**Rhodococcus jostii RHA1 cell proteome over five days in minimal medium or lignin-derived liquor**

Rhodococcus jostii RHA1, a soil actinobacterium with extensive pathways for degrading aromatic compounds, was grown in M9 minimal medium or in medium containing alkaline pretreated liquor, a lignin-rich stream from alkaline pretreatment of plant biomass. Cell pellets were collected after one, three and five days and analysed by label-free LC-MS/MS.

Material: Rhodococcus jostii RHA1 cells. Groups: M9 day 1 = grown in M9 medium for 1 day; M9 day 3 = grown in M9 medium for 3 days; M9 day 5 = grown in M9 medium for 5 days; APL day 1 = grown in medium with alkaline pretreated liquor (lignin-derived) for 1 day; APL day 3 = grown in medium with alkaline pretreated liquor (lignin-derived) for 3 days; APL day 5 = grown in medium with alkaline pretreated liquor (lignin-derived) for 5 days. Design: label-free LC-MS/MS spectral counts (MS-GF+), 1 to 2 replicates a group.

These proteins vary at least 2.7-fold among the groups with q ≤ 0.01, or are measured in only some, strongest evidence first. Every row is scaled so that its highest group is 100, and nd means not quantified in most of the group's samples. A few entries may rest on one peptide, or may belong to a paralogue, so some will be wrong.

id	protein	M9 day 1	M9 day 3	M9 day 5	APL day 1	APL day 3	APL day 5
RHA1_ro00141	non-ribosomal peptide synthetase	<1	100	86	nd	29	52
RHA1_ro11210	probable copper-exporting ATPase	<1	87	100	nd	22	17
RHA1_ro02137	probable nucleoside-diphosphate-sugar epimerase	6	<1	<1	100	65	56
RHA1_ro11313	possible indole oxygenase	<1	<1	1	nd	7	100
RHA1_ro05951	1-pyrroline-5-carboxylate dehydrogenase	3	40	37	2	54	100
RHA1_ro01033	probable acyl-CoA dehydrogenase	1	100	81	nd	22	65
RHA1_ro03747	probable long-chain-fatty-acid--CoA ligase	2	91	100	nd	27	50
RHA1_ro04604	Ni-dependent hydrogenase large subunit	2	59	100	nd	nd	37
RHA1_ro05130	CoA synthetase	nd	nd	1	100	28	21
RHA1_ro05648	glycerol-3-phosphate O-acyltransferase	nd	91	100	2	6	44
RHA1_ro05135	Uncharacterized protein	2	80	100	6	22	73
RHA1_ro08348	heat shock protein (18 KDa antigen-like protein)	3	16	29	nd	49	100
RHA1_ro03275	alkyl hydroperoxide reductase	14	1	2	100	11	13
RHA1_ro02419	possible fumarate reductase	4	20	7	49	87	100
RHA1_ro00995	probable branched-chain amino acid ABC transporter binding protein	52	88	100	4	72	85
RHA1_ro01335	protocatechuate dioxygenase beta subunit	nd	2	6	100	28	22
RHA1_ro01381	possible ferredoxin--NAD(+) reductase	nd	86	100	3	48	57
RHA1_ro03065	probable senescence marker protein-30	nd	nd	4	nd	97	100
RHA1_ro03099	probable esterase/ lipase	4	73	100	20	34	50
RHA1_ro03876	cytochrome P450 CYP255	nd	3	nd	nd	100	90
RHA1_ro10045	possible type II/IV secretion system protein	100	43	34	nd	2	nd
RHA1_ro01633	Zn-dependent alcohol dehydrogenase	nd	2	5	100	43	57
RHA1_ro01338	3-oxoadipate enol-lactone hydrolase/4-carboxymuconolactone decarboxylase	nd	nd	2	100	17	9
RHA1_ro10043	SAF domain-containing protein	100	89	51	nd	4	3
RHA1_ro05235	Carbon monoxide dehydrogenase subunit G	5	86	100	nd	21	71
RHA1_ro01340	acetyl-CoA C-acyltransferase	3	5	9	100	34	25
RHA1_ro03955	possible 2-nitropropane dioxygenase	38	nd	3	100	25	5
RHA1_ro04222	probable acetyl/propionyl-CoA carboxylase alpha subunit	100	34	36	21	23	4
RHA1_ro04936	Zn-binding dehydrogenase	6	58	79	41	82	100
RHA1_ro06436	NADPH-dependent FMN reductase	48	4	3	100	2	9
RHA1_ro11207	DUF305 domain-containing protein	8	78	100	6	34	27
RHA1_ro01576	pyruvate dehydrogenase E1 component alpha subunit	4	nd	nd	nd	72	100
RHA1_ro05928	Secreted protein	43	64	72	3	68	100
RHA1_ro02904	possible fumarylacetoacetate hydrolase	nd	3	nd	7	100	47
RHA1_ro02902	NAD-dependent aldehyde dehydrogenase	17	4	4	27	100	68
RHA1_ro05915	probable NADH dehydrogenase subunit G	3	96	100	nd	22	46
RHA1_ro02251	LuxR family transcriptional regulator	5	100	90	nd	60	80
RHA1_ro01968	possible Mce family protein	60	100	81	6	86	95
RHA1_ro00325	alcohol dehydrogenase	nd	45	100	nd	nd	3
RHA1_ro00484	Deazaflavin-dependent oxidoreductase, nitroreductase family	4	97	100	nd	54	61
RHA1_ro01066	pyruvate dehydrogenase (cytochrome)	nd	81	100	nd	4	33
RHA1_ro05735	possible protein-tyrosine kinase, C-terminal	nd	82	100	nd	5	32
RHA1_ro04915	monooxygenase	5	100	98	nd	5	41
RHA1_ro02120	5-methyltetrahydropteroyltriglutamate--homocysteine S-methyltransferase	5	100	83	32	nd	3
RHA1_ro10343	acetyl-CoA acetyltransferase	7	81	100	32	78	58
RHA1_ro06782	phosphotransferase system, fructose-specific	5	93	100	nd	39	95
RHA1_ro01347	ABC sugar transporter, substrate-binding component	nd	44	41	nd	5	100
RHA1_ro06629	acyl-CoA dehydrogenase	nd	100	100	5	23	58
RHA1_ro00587	succinate-semialdehyde dehydrogenase (NAD(P)(+))	16	84	100	7	55	72
RHA1_ro01426	probable fatty-acyl-CoA synthase	100	45	48	44	4	8
RHA1_ro02149	universal stress protein	11	97	100	6	72	100
sepF	Cell division protein SepF	100	11	5	35	54	nd
RHA1_ro05088	reductase	100	28	24	49	38	4
RHA1_ro04333	ABC oligopeptide transporter, substrate-binding component	nd	72	100	5	85	87
RHA1_ro02357	probable lysophospholipase	8	100	96	6	54	67
RHA1_ro06201	cholesterol oxidase	nd	84	68	6	48	100
RHA1_ro01393	possible NAD-specific glutamate dehydrogenase	6	87	100	14	54	76
RHA1_ro05444	GDP-mannose 4,6-dehydratase	100	9	6	20	36	12
RHA1_ro04244	flavin binding monooxygenase	4	24	26	55	100	25
RHA1_ro05596	succinate-semialdehyde dehydrogenase (NAD(P)+)	nd	65	100	62	47	6
RHA1_ro04893	universal stress protein	6	95	100	nd	45	73
RHA1_ro10302	possible aldehyde dehydrogenase	5	63	100	nd	10	5
RHA1_ro02121	3-hydroxybutyryl-CoA dehydrogenase	8	92	100	38	9	6
RHA1_ro06096	acetyl-CoA carboxylase biotin carboxylase subunit	100	69	82	7	31	63
dapF	Diaminopimelate epimerase	25	100	100	9	36	72
RHA1_ro00916	short chain dehydrogenase	nd	87	100	nd	5	26
RHA1_ro04221	Short C-terminal domain-containing protein	nd	87	100	nd	7	47
RHA1_ro05693	probable acyl-CoA synthetase	29	52	62	100	88	10
RHA1_ro05974	possible glycosyltransferase	15	88	100	10	58	61
RHA1_ro11201	possible copper-binding oxidase	nd	78	100	nd	nd	7
RHA1_ro01306	probable diaminobutyrate--pyruvate aminotransferase	100	42	45	53	12	7
RHA1_ro02510	cytochrome P450 CYP147	6	100	97	nd	nd	nd
RHA1_ro07202	DNA binding protein, Ku-like	7	63	100	nd	53	61
ectC	L-ectoine synthase	100	46	55	70	21	7
RHA1_ro02955	ABC drug resistance transporter, ATP-binding component	nd	5	nd	72	58	100
RHA1_ro05120	Pirin N-terminal domain-containing protein	6	100	79	12	82	49
RHA1_ro03319	dihydrolipoyllysine-residue acetyltransferase, E2 component of pyruvate dehydrogenase complex	100	5	6	nd	nd	5
gpsA1	Glycerol-3-phosphate dehydrogenase [NAD(P)+] 1	nd	87	100	5	30	61
RHA1_ro06540	possible RNA binding protein	100	21	12	74	31	6
RHA1_ro05024	reductase	33	14	10	100	50	28
RHA1_ro02497	alcohol dehydrogenase	7	97	100	16	60	59
RHA1_ro11204	histidine kinase	nd	92	100	nd	8	14
RHA1_ro01659	possible polyphosphate kinase	16	100	94	8	40	65
RHA1_ro04869	acyl-[acyl-carrier protein] desaturase	94	56	52	100	37	10
RHA1_ro00792	possible DNA-binding protein	8	100	93	nd	18	45
RHA1_ro02263	possible universal stress protein	24	42	44	11	92	100
RHA1_ro06328	hypothetical protein	24	93	96	12	90	100
RHA1_ro01893	ABC amino acid transporter, periplasmic binding protein	7	92	100	nd	27	37
RHA1_ro04270	SHOCT domain-containing protein	8	98	100	nd	38	74
RHA1_ro00485	ChaB protein	6	69	100	6	45	66
RHA1_ro04897	possible protochlorophyllide reductase	12	89	100	7	56	70
RHA1_ro05562	dihydrolipoyl dehydrogenase	7	61	100	9	41	74
RHA1_ro05374	possible glycosyl hydrolase	13	100	99	13	59	92
RHA1_ro02369	glucose-6-phosphate 1-dehydrogenase	100	32	35	40	8	7
RHA1_ro02000	Uncharacterized protein	100	20	12	61	52	8
RHA1_ro04575	probable amidase	22	52	53	12	100	100
RHA1_ro02025	possible acyltransferase	17	14	8	nd	93	100
RHA1_ro01284	Circularly permuted ATP-grasp type 2 domain-containing protein	53	88	78	7	78	100
RHA1_ro03340	Uncharacterized protein	23	73	100	10	59	50
RHA1_ro10322	possible ABC transporter substrate-binding subunit	7	19	19	nd	100	91
RHA1_ro08443	probable alcohol dehydrogenase	49	87	100	10	28	23
RHA1_ro06332	Diacylglycerol O-acyltransferase	78	100	92	8	76	73
RHA1_ro06106	bifunctional anthranilate synthase component I/ II	7	100	75	10	36	48
RHA1_ro01994	probable succinate-semialdehyde dehydrogenase (NAD(P)+)	10	20	28	100	66	71
RHA1_ro00258	GTP cyclohydrolase II	nd	19	8	nd	63	100
RHA1_ro07250	Phosphatidylglycerol lysyltransferase C-terminal domain-containing protein	9	100	87	9	52	58
RHA1_ro00983	ABC transporter, substrate-binding component	46	100	94	9	47	78
RHA1_ro05375	hydrolase	11	90	89	22	66	100
RHA1_ro03717	glutamate synthase large subunit	100	60	58	33	31	17
RHA1_ro05122	possible nodulation protein	nd	nd	nd	100	10	11
RHA1_ro01049	succinate dehydrogenase flavoprotein subunit	nd	100	98	nd	10	17
RHA1_ro01199	[acyl-carrier protein] S-malonyltransferase	92	17	28	100	83	12
RHA1_ro01891	deoxyribonuclease IV	9	100	80	9	35	74
RHA1_ro01002	Activator of Hsp90 ATPase homologue 1/2-like C-terminal domain-containing protein	14	100	95	14	54	73
RHA1_ro03790	aldehyde dehydrogenase (NAD+)	15	11	16	10	100	38
RHA1_ro05899	fumarate hydratase class I	79	26	14	100	59	9
RHA1_ro06264	glycerol kinase	13	79	91	13	66	100
RHA1_ro06623	Tricarboxylic transport membrane protein	nd	99	100	11	89	98
RHA1_ro11202	SHOCT domain-containing protein	10	74	100	nd	nd	18
RHA1_ro06484	dihydroxy-acid dehydratase	85	25	11	100	53	20
RHA1_ro01139	probable adenosine kinase	77	23	15	100	61	13
RHA1_ro01586	TIGR03083 family protein	11	74	100	11	25	64
RHA1_ro06413	phosphoglucomutase	18	93	100	27	63	83
RHA1_ro11309	maleylacetate reductase	12	11	11	nd	11	100
RHA1_ro01437	possible molybdopterin biosynthesis protein	10	57	82	nd	100	88
RHA1_ro06020	possible glutathione S-transferase	12	93	100	34	72	93
RHA1_ro05354	Uncharacterized protein	88	100	98	12	77	26
RHA1_ro02587	mycothiol-dependent formaldehyde dehydrogenase	15	24	31	100	40	33
RHA1_ro01590	DUF4185 domain-containing protein	14	72	72	nd	87	100
RHA1_ro01401	chloride peroxidase	nd	76	100	nd	13	31
glgC	Glucose-1-phosphate adenylyltransferase	13	98	100	22	53	93
RHA1_ro04976	carbon monoxide dehydrogenase large subunit	nd	26	14	nd	42	100
RHA1_ro06038	probable cold-shock DEAD-box protein	46	83	100	19	46	57
RHA1_ro06398	probable O-succinylbenzoate--CoA ligase	24	100	79	21	62	62
RHA1_ro08296	carbonate dehydratase	15	99	100	nd	52	55
RHA1_ro04208	Delta(24)-sterol reductase	14	47	13	29	100	77
RHA1_ro05753	Diguanylate cyclase (GGDEF) domain-containing protein	15	96	100	26	53	88
RHA1_ro04204	acetyl-CoA C-acyltransferase	17	20	15	100	73	42
RHA1_ro06626	possible stress protein	16	60	63	24	100	80
glgB	1,4-alpha-glucan branching enzyme GlgB	16	75	89	23	69	100
RHA1_ro07061	ABM domain-containing protein	nd	42	100	nd	nd	13
glmM	Phosphoglucosamine mutase	100	34	32	89	51	16
RHA1_ro01162	ABC quaternary amine transporter, ATP-binding component	nd	96	100	nd	15	43
RHA1_ro06110	acyl-CoA dehydrogenase	66	89	100	15	96	48
RHA1_ro02961	Polyketide cyclase	45	100	93	17	87	79
RHA1_ro05118	probable neprilysin	100	39	36	76	66	20
RHA1_ro03459	probable 5,10-methylenetetrahydromethanopterin reductase	22	96	100	23	51	81
RHA1_ro03835	UvrABC system protein A	36	100	79	26	76	100
RHA1_ro02367	KHG/ KDPG aldolase	100	42	47	57	49	20
RHA1_ro00613	dihydrodipicolinate synthase	18	81	100	27	57	92
RHA1_ro05474	possible Fe-S reductase	52	61	56	21	71	100
RHA1_ro00899	malate synthase G	26	39	38	66	98	100
RHA1_ro04269	DUF1269 domain-containing family protein	17	86	100	nd	33	49
RHA1_ro05624	possible serine protease, C-terminal	100	50	31	21	41	54
RHA1_ro02898	aldehyde dehydrogenase (NADP+)	26	31	23	31	100	82
mqo	Probable malate:quinone oxidoreductase	74	41	29	100	94	89
RHA1_ro06852	probable fatty acid oxidation complex alpha subunit	21	100	91	58	65	62
RHA1_ro01771	aldehyde dehydrogenase	39	100	87	24	99	69
RHA1_ro02095	probable ubiquinone/menaquinone biosynthesis methyltransferase	nd	84	100	nd	22	31
RHA1_ro03990	probable Zn-binding oxidoreductase	24	90	89	20	86	100
purT	Formate-dependent phosphoribosylglycinamide formyltransferase	26	29	34	64	57	100
RHA1_ro04205	fatty oxidation complex alpha subunit	23	29	23	100	56	48
RHA1_ro03447	possible myo-inositol-1-phosphate synthase	97	25	22	100	48	24
RHA1_ro07219	possible membrane protein	40	88	100	28	66	83
RHA1_ro05703	hypothetical protein	25	45	29	39	100	57
RHA1_ro01140	Core domain-containing protein	100	45	42	98	42	25
RHA1_ro06853	probable thiolase	28	93	100	43	61	64
RHA1_ro01583	NAD(P) transhydrogenase alpha subunit	100	44	39	54	55	29
RHA1_ro01641	pyridoxamine 5prime-phosphate oxidase	33	74	85	32	81	100
RHA1_ro04449	carbonate dehydratase	100	33	32	69	28	29
RHA1_ro02104	Heparin-binding hemagglutinin	100	81	87	35	41	38
RHA1_ro06000	malate dehydrogenase (oxaloacetate decarboxylating)	100	38	35	81	36	31
RHA1_ro01984	UPF0336 protein RHA1_ro01984	97	42	34	100	56	32
RHA1_ro06785	phosphoenolpyruvate--protein phosphotransferase	41	86	100	32	48	94
RHA1_ro01967	possible Mce family protein	31	76	77	nd	73	100
metK	S-adenosylmethionine synthase	100	47	35	86	72	44
RHA1_ro03427	glyceraldehyde 3-phosphate dehydrogenase	83	45	30	100	57	35
RHA1_ro01085	cell division protein, FtsZ	100	54	33	80	100	36
RHA1_ro06081	dehydrogenase	100	48	41	69	45	34
RHA1_ro06034	long-chain-fatty-acid--CoA ligase	65	100	90	36	80	73
proA	Gamma-glutamyl phosphate reductase	83	41	33	100	66	60
RHA1_ro06057	probable 1,3-propanediol dehydrogenase	100	61	51	39	49	31
RHA1_ro05625	probable molybdenum cofactor biosynthesis protein	100	48	42	66	37	33
RHA1_ro02899	ribose-5-phosphate isomerase	32	39	46	39	100	88
RHA1_ro01911	probable acyl CoA dehydrogenase	39	34	39	100	90	92
RHA1_ro04083	Pyridoxamine 5'-phosphate oxidase N-terminal domain-containing protein	36	88	100	39	71	84
RHA1_ro06348	acetyltransferase	nd	86	100	nd	37	63

Protocatechuate dioxygenase beta subunit, 3-oxoadipate enol-lactone hydrolase and an acetyl-CoA C-acyltransferase are highest on day 1 in the liquor and were hardly or not detected in M9, consistent with induction of the protocatechuate branch of the beta-ketoadipate pathway. Many other proteins, such as a non-ribosomal peptide synthetase and a copper-exporting ATPase, are low on day 1 in both media and higher on days 3 and 5. This points to culture age, though their later levels are higher in M9 than in the liquor. Most conditions have two biological replicates, but APL day 1 has only one.